## Proteins in guts of male and female Drosophila melanogaster before and after oral Pseudomonas entomophila infection [1-221 of 1990]

Guts were dissected from adult male and female fruit flies that were either fed sucrose alone or fed the entomopathogenic bacterium Pseudomonas entomophila, and were collected 6 h or 16 h after infection. Each sample is a pool of many guts. P. entomophila damages the intestinal epithelium and blocks host translation, and female flies are more likely than males to die from it. Because the bacterium sits in the gut lumen, a small share of the identified proteins come from the pathogen rather than the fly.

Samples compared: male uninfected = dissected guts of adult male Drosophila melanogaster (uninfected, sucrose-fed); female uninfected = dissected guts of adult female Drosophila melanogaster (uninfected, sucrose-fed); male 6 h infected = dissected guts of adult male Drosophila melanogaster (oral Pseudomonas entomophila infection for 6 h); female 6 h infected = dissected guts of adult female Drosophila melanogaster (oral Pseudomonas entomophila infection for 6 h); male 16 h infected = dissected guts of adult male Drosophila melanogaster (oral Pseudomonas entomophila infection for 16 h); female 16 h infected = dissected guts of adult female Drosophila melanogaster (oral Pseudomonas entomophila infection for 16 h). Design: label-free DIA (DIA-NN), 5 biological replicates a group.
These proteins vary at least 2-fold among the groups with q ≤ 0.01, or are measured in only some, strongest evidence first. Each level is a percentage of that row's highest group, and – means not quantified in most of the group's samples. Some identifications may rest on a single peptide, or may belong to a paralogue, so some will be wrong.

gene_name,protein_name,organism,male uninfected,female uninfected,male 6 h infected,female 6 h infected,male 16 h infected,female 16 h infected
Jon25Bi,Jonah 25Bi,Drosophila melanogaster,18,100,5,24,<1,3
Jon65Aiv,Jonah 65Aiv,Drosophila melanogaster,20,100,3,18,<1,2
Jon65Aiii,"Uncharacterized protein, isoform A",Drosophila melanogaster,18,100,3,17,<1,2
Jon25Biii,Jonah 25Biii,Drosophila melanogaster,22,100,<1,6,–,2
anon-WO0140519.63,RH58587p,Drosophila melanogaster,28,100,5,23,1,4
yip7,Machete,Drosophila melanogaster,16,100,2,13,–,2
betaTry,Trypsin beta,Drosophila melanogaster,37,100,7,25,1,4
epsilonTry,Trypsin epsilon,Drosophila melanogaster,26,100,6,23,1,3
Cyp4d14,Probable cytochrome P450 4d14,Drosophila melanogaster,85,6,100,9,80,6
alphaTry,Trypsin alpha,Drosophila melanogaster,51,100,9,28,1,5
Mal-A7,Alpha-glucosidase,Drosophila melanogaster,100,21,35,3,22,2
PGRP-SB1,Peptidoglycan-recognition protein SB1,Drosophila melanogaster,4,3,4,31,17,100
Dmel\CG10472,RE65433p,Drosophila melanogaster,100,92,15,15,3,5
BP1015,DUF753 domain-containing protein,Drosophila melanogaster,100,11,36,3,23,3
slif,LD37241p,Drosophila melanogaster,13,100,8,45,5,18
Jon44E,"Jonah 44E, isoform A",Drosophila melanogaster,34,100,7,44,1,5
zetaTry,Trypsin zeta,Drosophila melanogaster,39,100,8,13,3,6
tobi,RE74917p,Drosophila melanogaster,100,25,37,6,22,5
CT14230,DUF753 domain-containing protein,Drosophila melanogaster,100,43,31,8,23,4
Alp6,Alkaline phosphatase,Drosophila melanogaster,41,100,11,25,5,9
Dmel\CG8785,GH04538p,Drosophila melanogaster,19,100,12,54,8,30
Men-b,Malic enzyme,Drosophila melanogaster,33,7,77,11,100,20
CG13657,IP12282p,Drosophila melanogaster,29,6,77,11,100,23
Dmel\CG10911,RE12410p,Drosophila melanogaster,48,100,13,19,6,10
Dmel\CG13315,GEO09635p1,Drosophila melanogaster,100,29,22,9,7,5
Mal-A8,Alpha-glucosidase,Drosophila melanogaster,100,38,34,9,21,5
lambdaTry,LambdaTry,Drosophila melanogaster,61,100,9,14,4,6
Yp2,Vitellogenin-2,Drosophila melanogaster,3,52,2,85,5,100
ninaD,FI02050p,Drosophila melanogaster,100,21,48,10,29,5
Dmel\CG18585,Zinc carboxypeptidase A 1,Drosophila melanogaster,38,100,13,26,7,11
Yp1,Vitellogenin-1,Drosophila melanogaster,3,40,2,80,5,100
LManV,Alpha-mannosidase,Drosophila melanogaster,100,89,42,19,18,6
Mal-A6,Alpha-glucosidase,Drosophila melanogaster,100,35,37,8,22,5
Mal-A4,Alpha-glucosidase,Drosophila melanogaster,100,71,24,16,10,7
Dmel\CG5107,GH01257p,Drosophila melanogaster,100,79,18,7,8,3
Dmel\CG11034,Venom dipeptidyl peptidase 4,Drosophila melanogaster,38,100,15,31,9,13
LManIII,Alpha-mannosidase,Drosophila melanogaster,100,74,37,22,26,6
CT22687,FI17111p1,Drosophila melanogaster,40,100,13,28,8,13
Had1,"Beta hydroxy acid dehydrogenase 1, isoform A",Drosophila melanogaster,43,8,89,18,100,24
Yp3,Vitellogenin-3,Drosophila melanogaster,2,38,2,73,6,100
Fer1HCH,Ferritin,Drosophila melanogaster,54,100,12,25,6,9
Mal-A1,Maltase A1,Drosophila melanogaster,100,29,37,7,23,6
Jon99Cii/Jon99Ciii,Serine protease 1,Drosophila melanogaster,82,100,18,66,6,14
Dmel\CG16775,DUF3421 domain-containing protein,Drosophila melanogaster,9,100,5,18,5,7
Nazo,Protein Nazo,Drosophila melanogaster,17,100,11,53,11,37
NAAT1,Sodium-dependent nutrient amino acid transporter 1,Drosophila melanogaster,26,100,13,36,9,21
Mipp1,Multiple inositol polyphosphate phosphatase 1,Drosophila melanogaster,100,40,52,26,28,12
Pebp1,LP12095p,Drosophila melanogaster,18,100,14,53,11,32
CG17633,Zinc carboxypeptidase A 1,Drosophila melanogaster,43,100,8,8,–,3
Dmel\CG12896,1-Cys peroxiredoxin,Drosophila melanogaster,14,8,83,62,100,75
Mal-A3,Maltase A3,Drosophila melanogaster,100,75,22,16,13,8
Dmel\CG12766,Aldo_ket_red domain-containing protein,Drosophila melanogaster,82,12,97,20,100,21
Dmel\CG4377,GH06474p,Drosophila melanogaster,100,53,36,12,28,8
Dmel\CG14820,Zinc carboxypeptidase A 1,Drosophila melanogaster,35,100,12,24,7,14
Dmel\CG31198,Aminopeptidase,Drosophila melanogaster,45,100,22,38,12,20
Dmel\CG15533,Sphingomyelin phosphodiesterase,Drosophila melanogaster,100,46,36,26,23,8
CG5839,Aminopeptidase,Drosophila melanogaster,43,100,17,27,10,14
Dmel\CG9673,trypsin,Drosophila melanogaster,59,100,18,24,9,14
dmGlut,Dietary and metabolic glutamate transporter,Drosophila melanogaster,27,100,15,56,10,25
Dmel\CG7025,Peptidase_M14 domain-containing protein,Drosophila melanogaster,46,100,15,32,7,15
anon-WO0140519.232,"Uncharacterized protein, isoform A",Drosophila melanogaster,100,69,11,5,–,–
CDase,Neutral ceramidase,Drosophila melanogaster,92,100,26,23,12,10
Dmel\CG1208,"Uncharacterized protein, isoform C",Drosophila melanogaster,100,37,63,20,54,11
Dmel\CG5506,LP12049p,Drosophila melanogaster,28,100,11,12,8,9
betaTub97EF,Tubulin beta chain,Drosophila melanogaster,24,12,74,37,100,77
sphe,trypsin,Drosophila melanogaster,65,100,21,24,11,13
LManVI,Alpha-mannosidase,Drosophila melanogaster,100,75,47,27,25,9
Fer2LCH,Ferritin,Drosophila melanogaster,64,100,16,30,10,13
Dmel\CG16749,RE08710p,Drosophila melanogaster,89,100,27,26,13,12
Spn38F,"Serpin 38F, isoform A",Drosophila melanogaster,100,6,28,2,27,–
BcDNA:RE57454,GEO12560p1,Drosophila melanogaster,42,100,17,29,10,16
Dmel\CG8560,GH20109p,Drosophila melanogaster,48,100,15,16,8,9
CT25774,CG8997 protein,Drosophila melanogaster,91,100,–,3,–,–
etaTry,Trypsin eta,Drosophila melanogaster,44,100,13,19,8,11
anon-WO0140519.73,CG7953 protein,Drosophila melanogaster,100,81,4,6,–,–
Dmel\CG13492,DUF753 domain-containing protein,Drosophila melanogaster,76,100,23,25,14,12
ome,Venom dipeptidyl peptidase 4,Drosophila melanogaster,39,100,21,33,13,16
Jon25Bii,"Jonah 25Bii, isoform A",Drosophila melanogaster,14,100,5,16,–,3
Sems,Seminase,Drosophila melanogaster,29,6,81,22,100,39
Gal,Beta-galactosidase,Drosophila melanogaster,100,72,48,24,32,11
Dmel\CG18180,Peptidase S1 domain-containing protein,Drosophila melanogaster,42,100,15,54,7,9
CG9416-PA,FXNA-like protease,Drosophila melanogaster,31,100,17,43,13,23
Dmel\CG3609,"Trans-1,2-dihydrobenzene-1,2-diol dehydrogenase",Drosophila melanogaster,88,15,95,24,100,19
GstD2,Glutathione S-transferase D2,Drosophila melanogaster,33,14,52,64,75,100
Dmel\CG4653,Peptidase S1 domain-containing protein,Drosophila melanogaster,87,100,31,28,15,13
Dmel\CG33127,IP10114p,Drosophila melanogaster,71,100,25,25,16,13
CT33083,IP11925p,Drosophila melanogaster,76,22,99,28,100,37
Dmel\CG10116,Lipase domain-containing protein,Drosophila melanogaster,52,100,11,16,9,12
Dmel\CG34026,GEO11136p1,Drosophila melanogaster,69,100,25,38,9,12
LManII,Alpha-mannosidase,Drosophila melanogaster,43,100,18,19,11,10
Dmel\CG6569,RE30121p,Drosophila melanogaster,7,29,3,20,16,100
Dmel\CG8774,Aminopeptidase,Drosophila melanogaster,43,100,18,35,11,20
Dmel\CG9331,Glyoxylate reductase/hydroxypyruvate reductase,Drosophila melanogaster,41,15,86,34,100,46
MtnA,Metallothionein-1,Drosophila melanogaster,100,62,38,21,31,11
Alp10,Alkaline phosphatase,Drosophila melanogaster,93,100,32,34,5,41
Dmel\CG8665,10-formyltetrahydrofolate dehydrogenase,Drosophila melanogaster,66,19,100,30,91,29
GstD7/GstD4/GstD2,Glutathione S-transferase D7,Drosophila melanogaster,29,12,49,61,79,100
Mal-A2,Maltase A2,Drosophila melanogaster,100,88,30,18,17,11
Nep1,Neprilysin-1,Drosophila melanogaster,100,81,49,41,24,12
Acp36DE,Accessory gland protein Acp36DE,Drosophila melanogaster,100,7,53,3,56,4
Men,Malic enzyme,Drosophila melanogaster,39,15,96,26,100,38
Dmel\CG12171,RE01652p,Drosophila melanogaster,44,20,82,32,100,45
fbp,Fructose-bisphosphatase,Drosophila melanogaster,62,17,92,33,100,37
Dmel\CG7231,"Uncharacterized protein, isoform E",Drosophila melanogaster,30,100,15,31,8,14
Dmel\CG16826,"Uncharacterized protein, isoform A",Drosophila melanogaster,10,17,25,100,21,77
CT10168,GH05102p,Drosophila melanogaster,28,100,28,48,16,32
CG11005,LD44221p,Drosophila melanogaster,33,19,78,35,100,66
Dmel\CG8773,Aminopeptidase,Drosophila melanogaster,46,100,24,34,13,18
smp-30,Regucalcin,Drosophila melanogaster,100,30,74,24,68,18
Spn77Bc,GH21475p,Drosophila melanogaster,100,20,54,10,76,6
by,"Blistery, isoform A",Drosophila melanogaster,37,17,82,32,100,57
Col4a1,Collagen alpha-1(IV) chain,Drosophila melanogaster,49,100,17,26,8,6
Dmel\CG7542,AT07769p,Drosophila melanogaster,81,100,11,15,–,4
Dmel\CG6830,RE03989p,Drosophila melanogaster,45,17,100,37,92,47
iotaTry,Trypsin iota,Drosophila melanogaster,74,100,31,31,19,15
Chchd2,"Coiled-coil-helix-coiled-coil-helix domain containing 2, isoform A",Drosophila melanogaster,21,11,68,34,100,77
Alp5,Alkaline phosphatase,Drosophila melanogaster,63,100,19,40,13,16
Dmel\CG9896,RE45066p,Drosophila melanogaster,66,100,25,24,15,–
veil,5'-nucleotidase,Drosophila melanogaster,71,100,31,36,24,17
Ar1,Aldo-keto reductase 1B,Drosophila melanogaster,46,19,89,33,100,39
Sap-r,BcDNA.GH08312,Drosophila melanogaster,60,100,24,18,17,15
Amy-p/Amy-d,Alpha-amylase A,Drosophila melanogaster,62,100,20,32,12,13
CG8775,glutamyl aminopeptidase,Drosophila melanogaster,52,100,20,38,15,28
Dmel\CG5399,GH25158p,Drosophila melanogaster,40,100,23,32,17,18
CG1961,apyrase,Drosophila melanogaster,48,100,20,33,13,12
Treh,Trehalase,Drosophila melanogaster,74,100,36,34,24,18
crq,Protein croquemort,Drosophila melanogaster,75,100,29,35,17,12
GstD4,Glutathione S-transferase D4,Drosophila melanogaster,34,17,51,66,53,100
CG5134,"Uncharacterized protein, isoform A",Drosophila melanogaster,33,100,20,44,13,23
Dmel\CG1246,RE02644p,Drosophila melanogaster,16,18,57,17,91,100
CG32780,Oligopeptide transporter 1,Drosophila melanogaster,67,100,34,54,19,27
fon,"Fondue, isoform B",Drosophila melanogaster,8,10,23,16,47,100
Dmel\CG12795,LD41381p,Drosophila melanogaster,48,100,42,62,13,45
LManI,Alpha-mannosidase,Drosophila melanogaster,87,100,43,34,35,18
thetaTry,Trypsin theta,Drosophila melanogaster,48,100,8,13,–,–
Jon65Ai,Jonah 65Aii,Drosophila melanogaster,20,100,10,34,–,9
Dmel\CG31689,"Uncharacterized protein, isoform H",Drosophila melanogaster,78,100,41,42,29,15
COX6B,Cytochrome c oxidase subunit,Drosophila melanogaster,34,100,22,40,19,24
Dmel\CG15170,"Uncharacterized protein, isoform A",Drosophila melanogaster,41,100,15,29,–,15
l(2)gl,Lethal(2) giant larvae protein,Drosophila melanogaster,60,23,94,68,100,90
CNT2,Sodium/nucleoside cotransporter,Drosophila melanogaster,40,100,24,61,17,29
vanin-like,Vanin-like protein 1,Drosophila melanogaster,34,100,20,47,17,27
Pdp,GM14286p,Drosophila melanogaster,24,13,83,35,100,82
Npc2d,Niemann-Pick type C-2d,Drosophila melanogaster,45,100,–,7,–,–
Tsp42Eb,Tetraspanin,Drosophila melanogaster,51,100,25,36,12,21
Dmel\CG18493,Serine protease K12H4.7,Drosophila melanogaster,82,100,28,27,7,13
CG12562,Aldose 1-epimerase,Drosophila melanogaster,100,28,93,29,87,22
Dmel\CG8562,FI02848p,Drosophila melanogaster,43,100,10,11,–,5
Dmel\CG33926,"Uncharacterized protein, isoform A",Drosophila melanogaster,42,100,20,43,–,21
Uba1,E1 ubiquitin-activating enzyme,Drosophila melanogaster,38,21,88,53,100,93
Dmel\CG3984,Uncharacterized protein,Drosophila melanogaster,76,100,35,14,13,4
Dmel\CG5577,GH10306p,Drosophila melanogaster,46,18,81,28,100,44
Marc,FI02892p,Drosophila melanogaster,57,21,94,66,100,79
Dmel\CG15255,Metalloendopeptidase,Drosophila melanogaster,69,100,17,29,12,13
UQCR-C1,Mitochondrial-processing peptidase subunit beta,Drosophila melanogaster,25,22,68,38,100,79
Dmel\CG4053,Peptidase S1 domain-containing protein,Drosophila melanogaster,26,100,12,36,12,19
Ctns,Cystinosin,Drosophila melanogaster,32,100,17,50,9,20
UGP,UTP--glucose-1-phosphate uridylyltransferase,Drosophila melanogaster,47,19,84,33,100,45
Acsf2,"Medium-chain acyl-CoA ligase ACSF2, mitochondrial",Drosophila melanogaster,37,24,90,40,100,65
Ptp52F,Protein-tyrosine-phosphatase,Drosophila melanogaster,73,100,37,41,25,17
P5cr,Pyrroline-5-carboxylate reductase,Drosophila melanogaster,64,14,90,59,100,69
Dbct,Dihydrolipoamide acetyltransferase component of pyruvate dehydrogenase complex,Drosophila melanogaster,28,20,78,51,100,93
Dmel\CG9555,"Uncharacterized protein, isoform A",Drosophila melanogaster,43,100,21,34,16,21
betaTub56D,Tubulin beta-1 chain,Drosophila melanogaster,24,22,67,38,93,100
Dmel\CG13658,CHK domain-containing protein,Drosophila melanogaster,43,19,86,29,100,53
Mf,Mf5 protein,Drosophila melanogaster,30,12,77,52,100,86
Hsp68/Hsc70-2/Hsc70-4/…,Heat shock protein 68,Drosophila melanogaster,29,18,72,55,81,100
ribH,"6,7-dimethyl-8-ribityllumazine synthase",Pseudomonas entomophila,–,–,20,100,8,28
Dmel\CG6465,N-acyl-aliphatic-L-amino acid amidohydrolase,Drosophila melanogaster,48,20,79,34,100,44
Dmel\CG3739,Serine protease K12H4.7,Drosophila melanogaster,100,30,11,–,–,–
gce,"Germ cell-expressed bHLH-PAS, isoform C",Drosophila melanogaster,100,91,–,–,4,5
Dmel\CG3106,GH10201p,Drosophila melanogaster,49,100,26,45,22,33
CG32750,Vanin-like protein 3,Drosophila melanogaster,55,100,17,30,–,12
BEST:GH09876,GH09876p,Drosophila melanogaster,52,100,28,38,21,22
Dmel\CG9825,Putative inorganic phosphate cotransporter,Drosophila melanogaster,–,100,–,41,–,11
ACAT,O-acyltransferase,Drosophila melanogaster,55,100,40,43,25,14
cact,NF-kappa-B inhibitor cactus,Drosophila melanogaster,27,20,69,30,100,62
Dmel\CG43788,Uncharacterized protein,Drosophila melanogaster,100,4,13,–,19,–
Naglu,Alpha-N-acetylglucosaminidase,Drosophila melanogaster,36,100,25,54,19,40
ND-42,"NADH dehydrogenase [ubiquinone] 1 alpha subcomplex subunit 10, mitochondrial",Drosophila melanogaster,37,25,75,46,100,84
mAcon1,"Aconitate hydratase, mitochondrial",Drosophila melanogaster,38,22,87,49,100,84
Ugt35E1,UDP-glucuronosyltransferase,Drosophila melanogaster,32,100,29,95,10,19
EG:BACR7A4.14,EG:BACR7A4.14 protein,Drosophila melanogaster,65,22,97,36,100,31
Dmel\CG14205,NRF domain-containing protein,Drosophila melanogaster,15,100,9,59,–,36
Cht9,Chitinase 9,Drosophila melanogaster,42,100,10,25,21,21
Ugt302E1,UDP-glucuronosyltransferase,Drosophila melanogaster,32,100,27,76,23,46
beta-Man,"Beta-Mannosidase, isoform A",Drosophila melanogaster,61,100,28,39,20,20
Dmel\CG6052,ABC transporter domain-containing protein,Drosophila melanogaster,39,100,26,52,13,21
Cyp6a14/Cyp6g1,Probable cytochrome P450 6a14,Drosophila melanogaster,100,50,67,28,57,21
Dmel\CG15674,"Uncharacterized protein, isoform A",Drosophila melanogaster,24,100,18,99,–,51
vnd,Homeobox protein vnd,Drosophila melanogaster,89,100,33,33,26,19
Dmel\CG1407,Palmitoyltransferase,Drosophila melanogaster,54,100,27,40,24,30
BcDNA:LP01183,CG8661 protein,Drosophila melanogaster,30,100,19,57,11,–
Irp-1B,Cytoplasmic aconitate hydratase,Drosophila melanogaster,54,24,96,46,100,58
CG5240,Peptidase S1 domain-containing protein,Drosophila melanogaster,46,100,17,31,14,24
CG17896,"Probable methylmalonate-semialdehyde/malonate-semialdehyde dehydrogenase [acylating], mitochondrial",Drosophila melanogaster,34,27,85,35,100,80
cher,Filamin-A,Drosophila melanogaster,43,25,78,46,100,71
Hex-A,Phosphotransferase,Drosophila melanogaster,39,24,94,34,100,38
Ald1,Fructose-bisphosphate aldolase,Drosophila melanogaster,44,26,89,48,100,65
hts,Protein hu-li tai shao,Drosophila melanogaster,51,22,95,47,100,83
Dmel\CG3734,RE36938p,Drosophila melanogaster,88,100,39,36,19,21
Mdh1,Malate dehydrogenase,Drosophila melanogaster,33,21,72,39,100,61
Sumo,Small ubiquitin-related modifier,Drosophila melanogaster,44,24,69,43,100,84
Scsalpha1,"Succinate--CoA ligase [ADP/GDP-forming] subunit alpha, mitochondrial",Drosophila melanogaster,35,23,82,47,100,82
Hsc70-4,Heat shock 70 kDa protein cognate 4,Drosophila melanogaster,32,23,74,54,96,100
Dmel\CG44014,Uncharacterized protein,Drosophila melanogaster,61,100,36,47,24,28
Ssadh,Succinate-semialdehyde dehydrogenase,Drosophila melanogaster,41,25,96,33,100,58
alpha-Est5,"Alpha-Esterase-5, isoform B",Drosophila melanogaster,43,29,92,52,100,75
Dmel\CG31087,"Uncharacterized protein, isoform A",Drosophila melanogaster,29,20,73,37,100,67
Lasp,LIM and SH3 domain protein Lasp,Drosophila melanogaster,75,19,87,50,100,56
Diedel3,"Diedel 3, isoform A",Drosophila melanogaster,55,100,21,23,13,16
CG15347-RB,LP18071p,Drosophila melanogaster,52,100,28,43,24,29
Etf-QO,Electron transfer flavoprotein-ubiquinone oxidoreductase,Drosophila melanogaster,32,25,79,43,100,74
kappaTry,KappaTry,Drosophila melanogaster,73,100,30,27,20,20
MFS1,Major facilitator superfamily transporter 1,Drosophila melanogaster,25,100,24,98,20,32
Sply,Sphingosine-1-phosphate lyase,Drosophila melanogaster,40,26,97,70,100,95
Dmel\CG10877,LP04613p,Drosophila melanogaster,51,30,99,38,100,56
CG15675,GM01014p,Drosophila melanogaster,22,21,59,74,54,100
Tkt,transketolase,Drosophila melanogaster,81,28,96,40,100,40
Dmel\CG7182,LD21269p,Drosophila melanogaster,20,–,48,34,85,100
trol,"Terribly reduced optic lobes, isoform AT",Drosophila melanogaster,100,92,43,49,19,15

Trypsins and Jonah serine proteases are highest in uninfected female guts and drop sharply at both infection times in both sexes, in line with suppression of digestive enzymes during infection. The immune-inducible amidase PGRP-SB1 rises with infection and peaks in females at 16 h, whereas malic enzyme (Men-b) is higher in males at every time point. The yolk proteins Yp1 and Yp2 are made by the female fat body and ovary rather than by the gut, so their strongly female-biased signal most likely comes from hemolymph or tissue carried over during dissection.